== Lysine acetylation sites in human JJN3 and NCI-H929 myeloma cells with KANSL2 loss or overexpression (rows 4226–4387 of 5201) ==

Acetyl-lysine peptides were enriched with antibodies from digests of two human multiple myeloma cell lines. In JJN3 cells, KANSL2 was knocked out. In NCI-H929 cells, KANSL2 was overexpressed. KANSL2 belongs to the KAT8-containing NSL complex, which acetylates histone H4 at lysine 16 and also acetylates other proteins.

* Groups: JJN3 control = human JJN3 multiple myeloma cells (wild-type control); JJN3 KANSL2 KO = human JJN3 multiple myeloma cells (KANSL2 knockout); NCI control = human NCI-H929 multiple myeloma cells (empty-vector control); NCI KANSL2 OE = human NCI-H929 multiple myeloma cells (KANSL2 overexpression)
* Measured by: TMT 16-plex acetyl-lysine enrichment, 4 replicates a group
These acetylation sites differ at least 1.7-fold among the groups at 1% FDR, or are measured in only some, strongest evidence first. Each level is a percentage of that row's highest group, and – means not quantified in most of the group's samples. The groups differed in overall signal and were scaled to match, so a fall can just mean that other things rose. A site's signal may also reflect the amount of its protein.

* MYH9 K1806 – Myosin-9 [P35579] [JJN3 control = 99, JJN3 KANSL2 KO = 100, NCI control = 70, NCI KANSL2 OE = 56]
* ARHGEF1 K260 – Rho guanine nucleotide exchange factor 1 [Q92888] [JJN3 control = 100, JJN3 KANSL2 KO = 54, NCI control = 78, NCI KANSL2 OE = 84]
* GOLGA2 K21 – Golgin subfamily A member 2 [Q08379] [JJN3 control = 81, JJN3 KANSL2 KO = 100, NCI control = 57, NCI KANSL2 OE = 62]
* SEC13 K192 – Protein SEC13 homolog [P55735] [JJN3 control = 69, JJN3 KANSL2 KO = 44, NCI control = 100, NCI KANSL2 OE = 94]
* EWSR1 K388 – RNA-binding protein EWS [Q01844] [JJN3 control = 52, JJN3 KANSL2 KO = 58, NCI control = 100, NCI KANSL2 OE = 87]
* PABPC1 K213 – Polyadenylate-binding protein 1 [P11940] [JJN3 control = 53, JJN3 KANSL2 KO = 49, NCI control = 91, NCI KANSL2 OE = 100]
* DDB2 K309 – DNA damage-binding protein 2 [Q92466] [JJN3 control = 56, JJN3 KANSL2 KO = 54, NCI control = 100, NCI KANSL2 OE = 95]
* DYNC1LI2 K457 – Cytoplasmic dynein 1 light intermediate chain 2 [O43237] [JJN3 control = 100, JJN3 KANSL2 KO = 90, NCI control = 47, NCI KANSL2 OE = 48]
* RBBP7 K119 – Histone-binding protein RBBP7 [Q16576] [JJN3 control = 100, JJN3 KANSL2 KO = 82, NCI control = 54, NCI KANSL2 OE = 55]
* PSMD6 K117 – 26S proteasome non-ATPase regulatory subunit 6 [Q15008] [JJN3 control = 63, JJN3 KANSL2 KO = 51, NCI control = 98, NCI KANSL2 OE = 100]
* DDX46 K272 – Probable ATP-dependent RNA helicase DDX46 [Q7L014] [JJN3 control = 57, JJN3 KANSL2 KO = 52, NCI control = 88, NCI KANSL2 OE = 100]
* ZNHIT1 K53 – Zinc finger HIT domain-containing protein 1 [O43257] [JJN3 control = 100, JJN3 KANSL2 KO = 79, NCI control = 56, NCI KANSL2 OE = 62]
* BAZ1B K1129 – Tyrosine-protein kinase BAZ1B [Q9UIG0] [JJN3 control = 42, JJN3 KANSL2 KO = 72, NCI control = 100, NCI KANSL2 OE = 89]
* TOP2A K1151 – DNA topoisomerase 2-alpha [P11388] [JJN3 control = 87, JJN3 KANSL2 KO = 47, NCI control = 85, NCI KANSL2 OE = 100]
* P4HB K276 – Protein disulfide-isomerase [P07237] [JJN3 control = 55, JJN3 KANSL2 KO = 55, NCI control = 100, NCI KANSL2 OE = 95]
* RAD54L2 K105 – Helicase ARIP4 [Q9Y4B4] [JJN3 control = 100, JJN3 KANSL2 KO = 86, NCI control = 55, NCI KANSL2 OE = 49]
* RPA3 K33 – Replication protein A 14 kDa subunit [P35244] [JJN3 control = 100, JJN3 KANSL2 KO = 92, NCI control = 58, NCI KANSL2 OE = 56]
* PSMA4 K180 – Proteasome subunit alpha type-4 [P25789] [JJN3 control = 56, JJN3 KANSL2 KO = 56, NCI control = 87, NCI KANSL2 OE = 100]
* TPR K1081 – Nucleoprotein TPR [P12270] [JJN3 control = 49, JJN3 KANSL2 KO = 47, NCI control = 87, NCI KANSL2 OE = 100]
* XRCC6 K575 – X-ray repair cross-complementing protein 6 [P12956] [JJN3 control = 54, JJN3 KANSL2 KO = 65, NCI control = 100, NCI KANSL2 OE = 84]
* NAP1L1 K87 – Nucleosome assembly protein 1-like 1 [P55209] [JJN3 control = 100, JJN3 KANSL2 KO = 91, NCI control = 72, NCI KANSL2 OE = 52]
* RIF1 K1738 – Telomere-associated protein RIF1 [Q5UIP0] [JJN3 control = 79, JJN3 KANSL2 KO = 42, NCI control = 86, NCI KANSL2 OE = 100]
* H1-0 K12 – Histone H1.0 [P07305] [JJN3 control = 48, JJN3 KANSL2 KO = 48, NCI control = 100, NCI KANSL2 OE = 87]
* WDR44 K213 – WD repeat-containing protein 44 [Q5JSH3] [JJN3 control = 100, JJN3 KANSL2 KO = 86, NCI control = 51, NCI KANSL2 OE = 55]
* PAFAH1B1 K54 – Platelet-activating factor acetylhydrolase IB subunit alpha [P43034] [JJN3 control = 95, JJN3 KANSL2 KO = 100, NCI control = 58, NCI KANSL2 OE = 57]
* NOP58 K206 – Nucleolar protein 58 [Q9Y2X3] [JJN3 control = 63, JJN3 KANSL2 KO = 55, NCI control = 91, NCI KANSL2 OE = 100]
* BRD9 K373 – Bromodomain-containing protein 9 [Q9H8M2] [JJN3 control = 75, JJN3 KANSL2 KO = 100, NCI control = 56, NCI KANSL2 OE = 60]
* PRKAR1A K216 – cAMP-dependent protein kinase type I-alpha regulatory subunit [P10644] [JJN3 control = 55, JJN3 KANSL2 KO = 50, NCI control = 100, NCI KANSL2 OE = 90]
* PGAM5 K191 – Serine/threonine-protein phosphatase PGAM5, mitochondrial [Q96HS1] [JJN3 control = 93, JJN3 KANSL2 KO = 100, NCI control = 51, NCI KANSL2 OE = 50]
* MEF2D K245 – Myocyte-specific enhancer factor 2D [Q14814] [JJN3 control = 53, JJN3 KANSL2 KO = 52, NCI control = 87, NCI KANSL2 OE = 100]
* TPM3 K169 – Tropomyosin alpha-3 chain [P06753] [JJN3 control = 86, JJN3 KANSL2 KO = 100, NCI control = 66, NCI KANSL2 OE = 48]
* EIF2A K562 – Eukaryotic translation initiation factor 2A [Q9BY44] [JJN3 control = 42, JJN3 KANSL2 KO = 48, NCI control = 100, NCI KANSL2 OE = 95]
* LSM7 K63 – U6 snRNA-associated Sm-like protein LSm7 [Q9UK45] [JJN3 control = 43, JJN3 KANSL2 KO = 41, NCI control = 88, NCI KANSL2 OE = 100]
* NUP43 K161 – Nucleoporin Nup43 [Q8NFH3] [JJN3 control = 57, JJN3 KANSL2 KO = 47, NCI control = 99, NCI KANSL2 OE = 100]
* RPS20 K59 – Small ribosomal subunit protein uS10 [P60866] [JJN3 control = 65, JJN3 KANSL2 KO = 55, NCI control = 100, NCI KANSL2 OE = 97]
* COMMD3-BMI1 K216 – Polycomb complex protein BMI-1 [R4GMX3] [JJN3 control = 61, JJN3 KANSL2 KO = 53, NCI control = 98, NCI KANSL2 OE = 100]
* LBR K147 – Delta(14)-sterol reductase LBR [Q14739] [JJN3 control = 100, JJN3 KANSL2 KO = 47, NCI control = 81, NCI KANSL2 OE = 76]
* PPP1R10 K609 – Serine/threonine-protein phosphatase 1 regulatory subunit 10 [Q96QC0] [JJN3 control = 77, JJN3 KANSL2 KO = 100, NCI control = 53, NCI KANSL2 OE = 54]
* CREBBP K1586 – CREB-binding protein [Q92793] [JJN3 control = 62, JJN3 KANSL2 KO = 48, NCI control = 71, NCI KANSL2 OE = 100]
* SMCHD1 K1441 – Structural maintenance of chromosomes flexible hinge domain-containing protein 1 [A6NHR9] [JJN3 control = 47, JJN3 KANSL2 KO = 45, NCI control = 83, NCI KANSL2 OE = 100]
* ARFGAP1 K231 – ADP-ribosylation factor GTPase-activating protein 1 [Q8N6T3] [JJN3 control = 100, JJN3 KANSL2 KO = 88, NCI control = 54, NCI KANSL2 OE = 62]
* HNRNPAB K330 – Heterogeneous nuclear ribonucleoprotein A/B [Q99729] [JJN3 control = 39, JJN3 KANSL2 KO = 58, NCI control = 85, NCI KANSL2 OE = 100]
* POP1 K354 – Ribonucleases P/MRP protein subunit POP1 [Q99575] [JJN3 control = 100, JJN3 KANSL2 KO = 90, NCI control = 73, NCI KANSL2 OE = 55]
* SRP19 K121 – Signal recognition particle 19 kDa protein [P09132] [JJN3 control = 57, JJN3 KANSL2 KO = 49, NCI control = 100, NCI KANSL2 OE = 90]
* HP1BP3 K468 – Heterochromatin protein 1-binding protein 3 [Q5SSJ5] [JJN3 control = 100, JJN3 KANSL2 KO = 53, NCI control = 54, NCI KANSL2 OE = 49]
* RPLP0 K297 – Large ribosomal subunit protein uL10 [P05388] [JJN3 control = 100, JJN3 KANSL2 KO = 97, NCI control = 57, NCI KANSL2 OE = 58]
* RPL13A K191 – Large ribosomal subunit protein uL13 [P40429] [JJN3 control = 56, JJN3 KANSL2 KO = 64, NCI control = 93, NCI KANSL2 OE = 100]
* COQ9 K175 – Ubiquinone biosynthesis protein COQ9, mitochondrial [O75208] [JJN3 control = 48, JJN3 KANSL2 KO = 48, NCI control = 92, NCI KANSL2 OE = 100]
* IRF2BP2 K259 – Interferon regulatory factor 2-binding protein 2 [Q7Z5L9] [JJN3 control = 51, JJN3 KANSL2 KO = 70, NCI control = 100, NCI KANSL2 OE = 97]
* ARFGAP2 K263 – ADP-ribosylation factor GTPase-activating protein 2 [Q8N6H7] [JJN3 control = 53, JJN3 KANSL2 KO = 50, NCI control = 100, NCI KANSL2 OE = 95]
* NKTR K323 – NK-tumor recognition protein [P30414] [JJN3 control = 87, JJN3 KANSL2 KO = 100, NCI control = 52, NCI KANSL2 OE = 57]
* AP2M1 K224 – AP-2 complex subunit mu [Q96CW1] [JJN3 control = 61, JJN3 KANSL2 KO = 49, NCI control = 100, NCI KANSL2 OE = 93]
* EIF5A K67 – Eukaryotic translation initiation factor 5A [P63241] [JJN3 control = 54, JJN3 KANSL2 KO = 57, NCI control = 100, NCI KANSL2 OE = 94]
* RPL8 K46 – Large ribosomal subunit protein uL2 [P62917] [JJN3 control = 57, JJN3 KANSL2 KO = 59, NCI control = 100, NCI KANSL2 OE = 96]
* NUP98 K542 – Nuclear pore complex protein Nup98-Nup96 [P52948] [JJN3 control = 100, JJN3 KANSL2 KO = 82, NCI control = 50, NCI KANSL2 OE = 53]
* CCAR2 K54 – Cell cycle and apoptosis regulator protein 2 [Q8N163] [JJN3 control = 86, JJN3 KANSL2 KO = 46, NCI control = 100, NCI KANSL2 OE = 90]
* XPO5 K216 – Exportin-5 [Q9HAV4] [JJN3 control = 49, JJN3 KANSL2 KO = 55, NCI control = 100, NCI KANSL2 OE = 85]
* ZNF609 K181 – Zinc finger protein 609 [O15014] [JJN3 control = 81, JJN3 KANSL2 KO = 100, NCI control = 51, NCI KANSL2 OE = 57]
* EIF2AK2 K154 – Interferon-induced, double-stranded RNA-activated protein kinase [P19525] [JJN3 control = 58, JJN3 KANSL2 KO = 33, NCI control = 100, NCI KANSL2 OE = 83]
* GTF2E1 K272 – General transcription factor IIE subunit 1 [P29083] [JJN3 control = 76, JJN3 KANSL2 KO = 100, NCI control = 51, NCI KANSL2 OE = 48]
* RAD50 K616 – DNA repair protein RAD50 [Q92878] [JJN3 control = 64, JJN3 KANSL2 KO = 57, NCI control = 100, NCI KANSL2 OE = 99]
* MAP4 K738 – Microtubule-associated protein 4 [P27816] [JJN3 control = 84, JJN3 KANSL2 KO = 100, NCI control = 54, NCI KANSL2 OE = 60]
* GSTP1 K128 – Glutathione S-transferase P [P09211] [JJN3 control = 39, JJN3 KANSL2 KO = 44, NCI control = 100, NCI KANSL2 OE = 95]
* EEF1G K227 – Elongation factor 1-gamma [P26641] [JJN3 control = 42, JJN3 KANSL2 KO = 47, NCI control = 94, NCI KANSL2 OE = 100]
* DHX15 K143 – ATP-dependent RNA helicase DHX15 [O43143] [JJN3 control = 62, JJN3 KANSL2 KO = 56, NCI control = 87, NCI KANSL2 OE = 100]
* XRCC6 K392 – X-ray repair cross-complementing protein 6 [P12956] [JJN3 control = 55, JJN3 KANSL2 KO = 51, NCI control = 100, NCI KANSL2 OE = 89]
* KRI1 K682 – Protein KRI1 homolog [Q8N9T8] [JJN3 control = 53, JJN3 KANSL2 KO = 64, NCI control = 97, NCI KANSL2 OE = 100]
* BOD1L1 K236 – Biorientation of chromosomes in cell division protein 1-like 1 [Q8NFC6] [JJN3 control = 100, JJN3 KANSL2 KO = 95, NCI control = 51, NCI KANSL2 OE = 57]
* CCDC12 K53 – Coiled-coil domain-containing protein 12 [Q8WUD4] [JJN3 control = 48, JJN3 KANSL2 KO = 44, NCI control = 60, NCI KANSL2 OE = 100]
* PNISR K431 – Arginine/serine-rich protein PNISR [Q8TF01] [JJN3 control = 70, JJN3 KANSL2 KO = 100, NCI control = 60, NCI KANSL2 OE = 56]
* NAE1 K341 – NEDD8-activating enzyme E1 regulatory subunit [Q13564] [JJN3 control = 75, JJN3 KANSL2 KO = 100, NCI control = 48, NCI KANSL2 OE = 58]
* AP3S1 K41 – AP-3 complex subunit sigma-1 [Q92572] [JJN3 control = 100, JJN3 KANSL2 KO = 65, NCI control = 51, NCI KANSL2 OE = 51]
* HSPA4 K477 – Heat shock 70 kDa protein 4 [P34932] [JJN3 control = 54, JJN3 KANSL2 KO = 58, NCI control = 91, NCI KANSL2 OE = 100]
* IDH2 K133 – Isocitrate dehydrogenase [NADP], mitochondrial [P48735] [JJN3 control = 58, JJN3 KANSL2 KO = 50, NCI control = 100, NCI KANSL2 OE = 85]
* MEIOSIN K66 – Meiosis initiator protein [C9JSJ3] [JJN3 control = 62, JJN3 KANSL2 KO = 41, NCI control = 66, NCI KANSL2 OE = 100]
* FTSJ3 K384 – pre-rRNA 2'-O-ribose RNA methyltransferase FTSJ3 [Q8IY81] [JJN3 control = 55, JJN3 KANSL2 KO = 70, NCI control = 97, NCI KANSL2 OE = 100]
* CKAP5 K496 – Cytoskeleton-associated protein 5 [Q14008] [JJN3 control = 52, JJN3 KANSL2 KO = 40, NCI control = 100, NCI KANSL2 OE = 96]
* CCDC51 K129 – Mitochondrial potassium channel [Q96ER9] [JJN3 control = 97, JJN3 KANSL2 KO = 100, NCI control = 59, NCI KANSL2 OE = 55]
* BOD1L1 K588 – Biorientation of chromosomes in cell division protein 1-like 1 [Q8NFC6] [JJN3 control = 100, JJN3 KANSL2 KO = 74, NCI control = 57, NCI KANSL2 OE = 53]
* PSMD7 K113 – 26S proteasome non-ATPase regulatory subunit 7 [P51665] [JJN3 control = 48, JJN3 KANSL2 KO = 44, NCI control = 100, NCI KANSL2 OE = 95]
* SF3B2 K400 – Splicing factor 3B subunit 2 [Q13435] [JJN3 control = 40, JJN3 KANSL2 KO = 40, NCI control = 85, NCI KANSL2 OE = 100]
* TAP1 K732 – Antigen peptide transporter 1 [Q03518] [JJN3 control = 62, JJN3 KANSL2 KO = 51, NCI control = 100, NCI KANSL2 OE = 89]
* ACAA1 K259 – 3-ketoacyl-CoA thiolase, peroxisomal [P09110] [JJN3 control = 79, JJN3 KANSL2 KO = 100, NCI control = 64, NCI KANSL2 OE = 56]
* CD38 K289 – ADP-ribosyl cyclase/cyclic ADP-ribose hydrolase 1 [P28907] [JJN3 control = 46, JJN3 KANSL2 KO = 43, NCI control = 100, NCI KANSL2 OE = 72]
* LIG1 K54 – DNA ligase 1 [P18858] [JJN3 control = 100, JJN3 KANSL2 KO = 97, NCI control = 49, NCI KANSL2 OE = 54]
* KHSRP K368 – Far upstream element-binding protein 2 [Q92945] [JJN3 control = 86, JJN3 KANSL2 KO = 100, NCI control = 66, NCI KANSL2 OE = 43]
* HSP90B1 K404 – Endoplasmin [P14625] [JJN3 control = 60, JJN3 KANSL2 KO = 57, NCI control = 100, NCI KANSL2 OE = 96]
* ZW10 K624 – Centromere/kinetochore protein zw10 homolog [O43264] [JJN3 control = 100, JJN3 KANSL2 KO = 92, NCI control = 48, NCI KANSL2 OE = 53]
* HMGN3 K5 – High mobility group nucleosome-binding domain-containing protein 3 [Q15651] [JJN3 control = 46, JJN3 KANSL2 KO = 72, NCI control = 100, NCI KANSL2 OE = 82]
* FOSL2 K104 – Fos-related antigen 2 [P15408] [JJN3 control = 55, JJN3 KANSL2 KO = 57, NCI control = 84, NCI KANSL2 OE = 100]
* TXN2 K106 – Thioredoxin, mitochondrial [Q99757] [JJN3 control = 100, JJN3 KANSL2 KO = 93, NCI control = 54, NCI KANSL2 OE = 67]
* HPF1 K249 – Histone PARylation factor 1 [Q9NWY4] [JJN3 control = 76, JJN3 KANSL2 KO = 45, NCI control = 90, NCI KANSL2 OE = 100]
* CBFB K11 – Core-binding factor subunit beta [Q13951] [JJN3 control = 84, JJN3 KANSL2 KO = 100, NCI control = 40, NCI KANSL2 OE = 37]
* IGF2R K470 – Cation-independent mannose-6-phosphate receptor [P11717] [JJN3 control = 40, JJN3 KANSL2 KO = 37, NCI control = 92, NCI KANSL2 OE = 100]
* EBNA1BP2 K131 – Probable rRNA-processing protein EBP2 [Q99848] [JJN3 control = 76, JJN3 KANSL2 KO = 100, NCI control = 57, NCI KANSL2 OE = 53]
* WARS2 K143 – Tryptophan--tRNA ligase, mitochondrial [Q9UGM6] [JJN3 control = 100, JJN3 KANSL2 KO = 88, NCI control = 51, NCI KANSL2 OE = 58]
* HNRNPUL2-BSCL2 K471 – Heterogeneous nuclear ribonucleoprotein U-like protein 2 [H3BQZ7] [JJN3 control = 70, JJN3 KANSL2 KO = 54, NCI control = 100, NCI KANSL2 OE = 99]
* YTHDC1 K127 – YTH domain-containing protein 1 [Q96MU7] [JJN3 control = 84, JJN3 KANSL2 KO = 100, NCI control = 52, NCI KANSL2 OE = 58]
* XPO5 K41 – Exportin-5 [Q9HAV4] [JJN3 control = 66, JJN3 KANSL2 KO = 54, NCI control = 99, NCI KANSL2 OE = 100]
* NAP1L1 K161 – Nucleosome assembly protein 1-like 1 [P55209] [JJN3 control = 100, JJN3 KANSL2 KO = 96, NCI control = 45, NCI KANSL2 OE = 52]
* JMY K660 – Junction-mediating and -regulatory protein [Q8N9B5] [JJN3 control = 60, JJN3 KANSL2 KO = 46, NCI control = 82, NCI KANSL2 OE = 100]
* GPATCH11 K149 – G patch domain-containing protein 11 [Q8N954] [JJN3 control = 71, JJN3 KANSL2 KO = 100, NCI control = 52, NCI KANSL2 OE = 60]
* MYH9 K1338 – Myosin-9 [P35579] [JJN3 control = 100, JJN3 KANSL2 KO = 91, NCI control = 61, NCI KANSL2 OE = 55]
* NCL K116 – Nucleolin [P19338] [JJN3 control = 72, JJN3 KANSL2 KO = 100, NCI control = 57, NCI KANSL2 OE = 56]
* XRN1 K5 – 5'-3' exoribonuclease 1 [Q8IZH2] [JJN3 control = 69, JJN3 KANSL2 KO = 54, NCI control = 91, NCI KANSL2 OE = 100]
* ARNT K659 – Aryl hydrocarbon receptor nuclear translocator [P27540] [JJN3 control = 85, JJN3 KANSL2 KO = 100, NCI control = 50, NCI KANSL2 OE = 59]
* ACTR2 K331 – Actin-related protein 2 [P61160] [JJN3 control = 100, JJN3 KANSL2 KO = 90, NCI control = 63, NCI KANSL2 OE = 58]
* MKI67 K726 – Proliferation marker protein Ki-67 [P46013] [JJN3 control = 83, JJN3 KANSL2 KO = 44, NCI control = 97, NCI KANSL2 OE = 100]
* CBX4 K205 – E3 SUMO-protein ligase CBX4 [O00257] [JJN3 control = 74, JJN3 KANSL2 KO = 55, NCI control = 79, NCI KANSL2 OE = 100]
* RPS11 K147 – Small ribosomal subunit protein uS17 [P62280] [JJN3 control = 36, JJN3 KANSL2 KO = 44, NCI control = 100, NCI KANSL2 OE = 83]
* DYNC1H1 K3239 – Cytoplasmic dynein 1 heavy chain 1 [Q14204] [JJN3 control = 50, JJN3 KANSL2 KO = 48, NCI control = 87, NCI KANSL2 OE = 100]
* CHD1L K307 – Chromodomain-helicase-DNA-binding protein 1-like [Q86WJ1] [JJN3 control = 100, JJN3 KANSL2 KO = 85, NCI control = 53, NCI KANSL2 OE = 61]
* MCM3 K688 – DNA replication licensing factor MCM3 [P25205] [JJN3 control = 100, JJN3 KANSL2 KO = 85, NCI control = 57, NCI KANSL2 OE = 52]
* NAA15 K15 – N-alpha-acetyltransferase 15, NatA auxiliary subunit [Q9BXJ9] [JJN3 control = 52, JJN3 KANSL2 KO = 54, NCI control = 88, NCI KANSL2 OE = 100]
* LRRC47 K277 – Leucine-rich repeat-containing protein 47 [Q8N1G4] [JJN3 control = 71, JJN3 KANSL2 KO = 53, NCI control = 95, NCI KANSL2 OE = 100]
* UBN2 K1028 – Ubinuclein-2 [Q6ZU65] [JJN3 control = 91, JJN3 KANSL2 KO = 100, NCI control = 53, NCI KANSL2 OE = 50]
* RPS4X K62 – Small ribosomal subunit protein eS4, X isoform [P62701] [JJN3 control = 41, JJN3 KANSL2 KO = 39, NCI control = 85, NCI KANSL2 OE = 100]
* SF3B1 K214 – Splicing factor 3B subunit 1 [O75533] [JJN3 control = 88, JJN3 KANSL2 KO = 100, NCI control = 50, NCI KANSL2 OE = 72]
* SETBP1 K747 – SET-binding protein [Q9Y6X0] [JJN3 control = 52, JJN3 KANSL2 KO = 49, NCI control = 77, NCI KANSL2 OE = 100]
* CCDC59 K68 – Thyroid transcription factor 1-associated protein 26 [Q9P031] [JJN3 control = 60, JJN3 KANSL2 KO = 41, NCI control = 99, NCI KANSL2 OE = 100]
* DDX39A/DDX39B K333 – ATP-dependent RNA helicase DDX39A [O00148] [JJN3 control = 59, JJN3 KANSL2 KO = 53, NCI control = 100, NCI KANSL2 OE = 95]
* FASN K1065 – Fatty acid synthase [P49327] [JJN3 control = 100, JJN3 KANSL2 KO = 84, NCI control = 53, NCI KANSL2 OE = 57]
* RPL24 K135 – Large ribosomal subunit protein eL24 [P83731] [JJN3 control = 100, JJN3 KANSL2 KO = 71, NCI control = 47, NCI KANSL2 OE = 52]
* H1-4/H1-5/H1-3/… K106 – Histone H1.4 [P10412] [JJN3 control = 59, JJN3 KANSL2 KO = 51, NCI control = 100, NCI KANSL2 OE = 93]
* CRTC2 K25 – CREB-regulated transcription coactivator 2 [Q53ET0] [JJN3 control = 62, JJN3 KANSL2 KO = 100, NCI control = 56, NCI KANSL2 OE = 59]
* BOD1L1 K1389 – Biorientation of chromosomes in cell division protein 1-like 1 [Q8NFC6] [JJN3 control = 86, JJN3 KANSL2 KO = 100, NCI control = 53, NCI KANSL2 OE = 49]
* RPS12 K84 – Small ribosomal subunit protein eS12 [P25398] [JJN3 control = 53, JJN3 KANSL2 KO = 60, NCI control = 100, NCI KANSL2 OE = 95]
* RPL34 K36 – Large ribosomal subunit protein eL34 [P49207] [JJN3 control = 79, JJN3 KANSL2 KO = 100, NCI control = 49, NCI KANSL2 OE = 58]
* KHSRP K359 – Far upstream element-binding protein 2 [Q92945] [JJN3 control = 60, JJN3 KANSL2 KO = 53, NCI control = 100, NCI KANSL2 OE = 100]
* ZNF638 K1958 – Zinc finger protein 638 [Q14966] [JJN3 control = 47, JJN3 KANSL2 KO = 100, NCI control = 40, NCI KANSL2 OE = 42]
* SREK1 K461 – Splicing regulatory glutamine/lysine-rich protein 1 [Q8WXA9] [JJN3 control = 92, JJN3 KANSL2 KO = 100, NCI control = 58, NCI KANSL2 OE = 50]
* EIF5A K34 – Eukaryotic translation initiation factor 5A [P63241] [JJN3 control = 54, JJN3 KANSL2 KO = 58, NCI control = 100, NCI KANSL2 OE = 88]
* NUF2 K451 – Kinetochore protein Nuf2 [Q9BZD4] [JJN3 control = 48, JJN3 KANSL2 KO = 45, NCI control = 94, NCI KANSL2 OE = 100]
* YWHAZ K138 – 14-3-3 protein zeta/delta [P63104] [JJN3 control = 83, JJN3 KANSL2 KO = 100, NCI control = 37, NCI KANSL2 OE = 36]
* ECHDC1 K179 – Ethylmalonyl-CoA decarboxylase [Q9NTX5] [JJN3 control = 58, JJN3 KANSL2 KO = 55, NCI control = 100, NCI KANSL2 OE = 94]
* SMC5 K548 – Structural maintenance of chromosomes protein 5 [Q8IY18] [JJN3 control = 100, JJN3 KANSL2 KO = 68, NCI control = 52, NCI KANSL2 OE = 73]
* SMCHD1 K676 – Structural maintenance of chromosomes flexible hinge domain-containing protein 1 [A6NHR9] [JJN3 control = 55, JJN3 KANSL2 KO = 48, NCI control = 93, NCI KANSL2 OE = 100]
* PCNP K5 – PEST proteolytic signal-containing nuclear protein [Q8WW12] [JJN3 control = 83, JJN3 KANSL2 KO = 100, NCI control = 56, NCI KANSL2 OE = 59]
* GNL2 K603 – Nucleolar GTP-binding protein 2 [Q13823] [JJN3 control = 57, JJN3 KANSL2 KO = 82, NCI control = 87, NCI KANSL2 OE = 100]
* TBCA K95 – Tubulin-specific chaperone A [O75347] [JJN3 control = 43, JJN3 KANSL2 KO = 50, NCI control = 100, NCI KANSL2 OE = 97]
* DUSP12 K339 – Dual specificity protein phosphatase 12 [Q9UNI6] [JJN3 control = 57, JJN3 KANSL2 KO = 61, NCI control = 83, NCI KANSL2 OE = 100]
* SNRNP200 K55 – U5 small nuclear ribonucleoprotein 200 kDa helicase [O75643] [JJN3 control = 76, JJN3 KANSL2 KO = 100, NCI control = 57, NCI KANSL2 OE = 51]
* NCL K545 – Nucleolin [P19338] [JJN3 control = 41, JJN3 KANSL2 KO = 47, NCI control = 100, NCI KANSL2 OE = 98]
* MYH9/MYH14 K228 – Myosin-9 [P35579] [JJN3 control = 56, JJN3 KANSL2 KO = 38, NCI control = 100, NCI KANSL2 OE = 81]
* PDIA3 K422 – Protein disulfide-isomerase A3 [P30101] [JJN3 control = 58, JJN3 KANSL2 KO = 48, NCI control = 100, NCI KANSL2 OE = 91]
* SNX18 K432 – Sorting nexin-18 [Q96RF0] [JJN3 control = 90, JJN3 KANSL2 KO = 100, NCI control = 68, NCI KANSL2 OE = 56]
* ALDH1B1 K383 – Aldehyde dehydrogenase X, mitochondrial [P30837] [JJN3 control = 57, JJN3 KANSL2 KO = 70, NCI control = 100, NCI KANSL2 OE = 94]
* DDX21 K137 – Nucleolar RNA helicase 2 [Q9NR30] [JJN3 control = 71, JJN3 KANSL2 KO = 100, NCI control = 43, NCI KANSL2 OE = 50]
* NAE1 K6 – NEDD8-activating enzyme E1 regulatory subunit [Q13564] [JJN3 control = 89, JJN3 KANSL2 KO = 100, NCI control = 60, NCI KANSL2 OE = 57]
* ABT1 K97 – Activator of basal transcription 1 [Q9ULW3] [JJN3 control = 100, JJN3 KANSL2 KO = 93, NCI control = 56, NCI KANSL2 OE = 60]
* LBR K190 – Delta(14)-sterol reductase LBR [Q14739] [JJN3 control = 61, JJN3 KANSL2 KO = 48, NCI control = 82, NCI KANSL2 OE = 100]
* HIBCH K108 – 3-hydroxyisobutyryl-CoA hydrolase, mitochondrial [Q6NVY1] [JJN3 control = 63, JJN3 KANSL2 KO = 56, NCI control = 100, NCI KANSL2 OE = 86]
* COPB1 K309 – Coatomer subunit beta [P53618] [JJN3 control = 40, JJN3 KANSL2 KO = 51, NCI control = 81, NCI KANSL2 OE = 100]
* HSP90AA1/HSP90AB1 K615 – Heat shock protein HSP 90-alpha [P07900] [JJN3 control = 83, JJN3 KANSL2 KO = 41, NCI control = 100, NCI KANSL2 OE = 97]
* ADSL K295 – Adenylosuccinate lyase [P30566] [JJN3 control = 100, JJN3 KANSL2 KO = 52, NCI control = 53, NCI KANSL2 OE = 51]
* NANS K145 – N-acetylneuraminate-9-phosphate synthase [Q9NR45] [JJN3 control = 63, JJN3 KANSL2 KO = 57, NCI control = 100, NCI KANSL2 OE = 98]
* MRE11 K673 – Double-strand break repair protein MRE11 [P49959] [JJN3 control = 100, JJN3 KANSL2 KO = 64, NCI control = 53, NCI KANSL2 OE = 54]
* MCM7 K231 – DNA replication licensing factor MCM7 [P33993] [JJN3 control = 66, JJN3 KANSL2 KO = 52, NCI control = 100, NCI KANSL2 OE = 100]
* P4HA1 K270 – Prolyl 4-hydroxylase subunit alpha-1 [P13674] [JJN3 control = 85, JJN3 KANSL2 KO = 51, NCI control = 100, NCI KANSL2 OE = 81]
* KDM3A K312 – Lysine-specific demethylase 3A [Q9Y4C1] [JJN3 control = 100, JJN3 KANSL2 KO = 89, NCI control = 57, NCI KANSL2 OE = 54]
* THOP1 K165 – Thimet oligopeptidase [P52888] [JJN3 control = 33, JJN3 KANSL2 KO = 49, NCI control = 100, NCI KANSL2 OE = 85]
* PHIP K1724 – PH-interacting protein [Q8WWQ0] [JJN3 control = 56, JJN3 KANSL2 KO = 55, NCI control = 89, NCI KANSL2 OE = 100]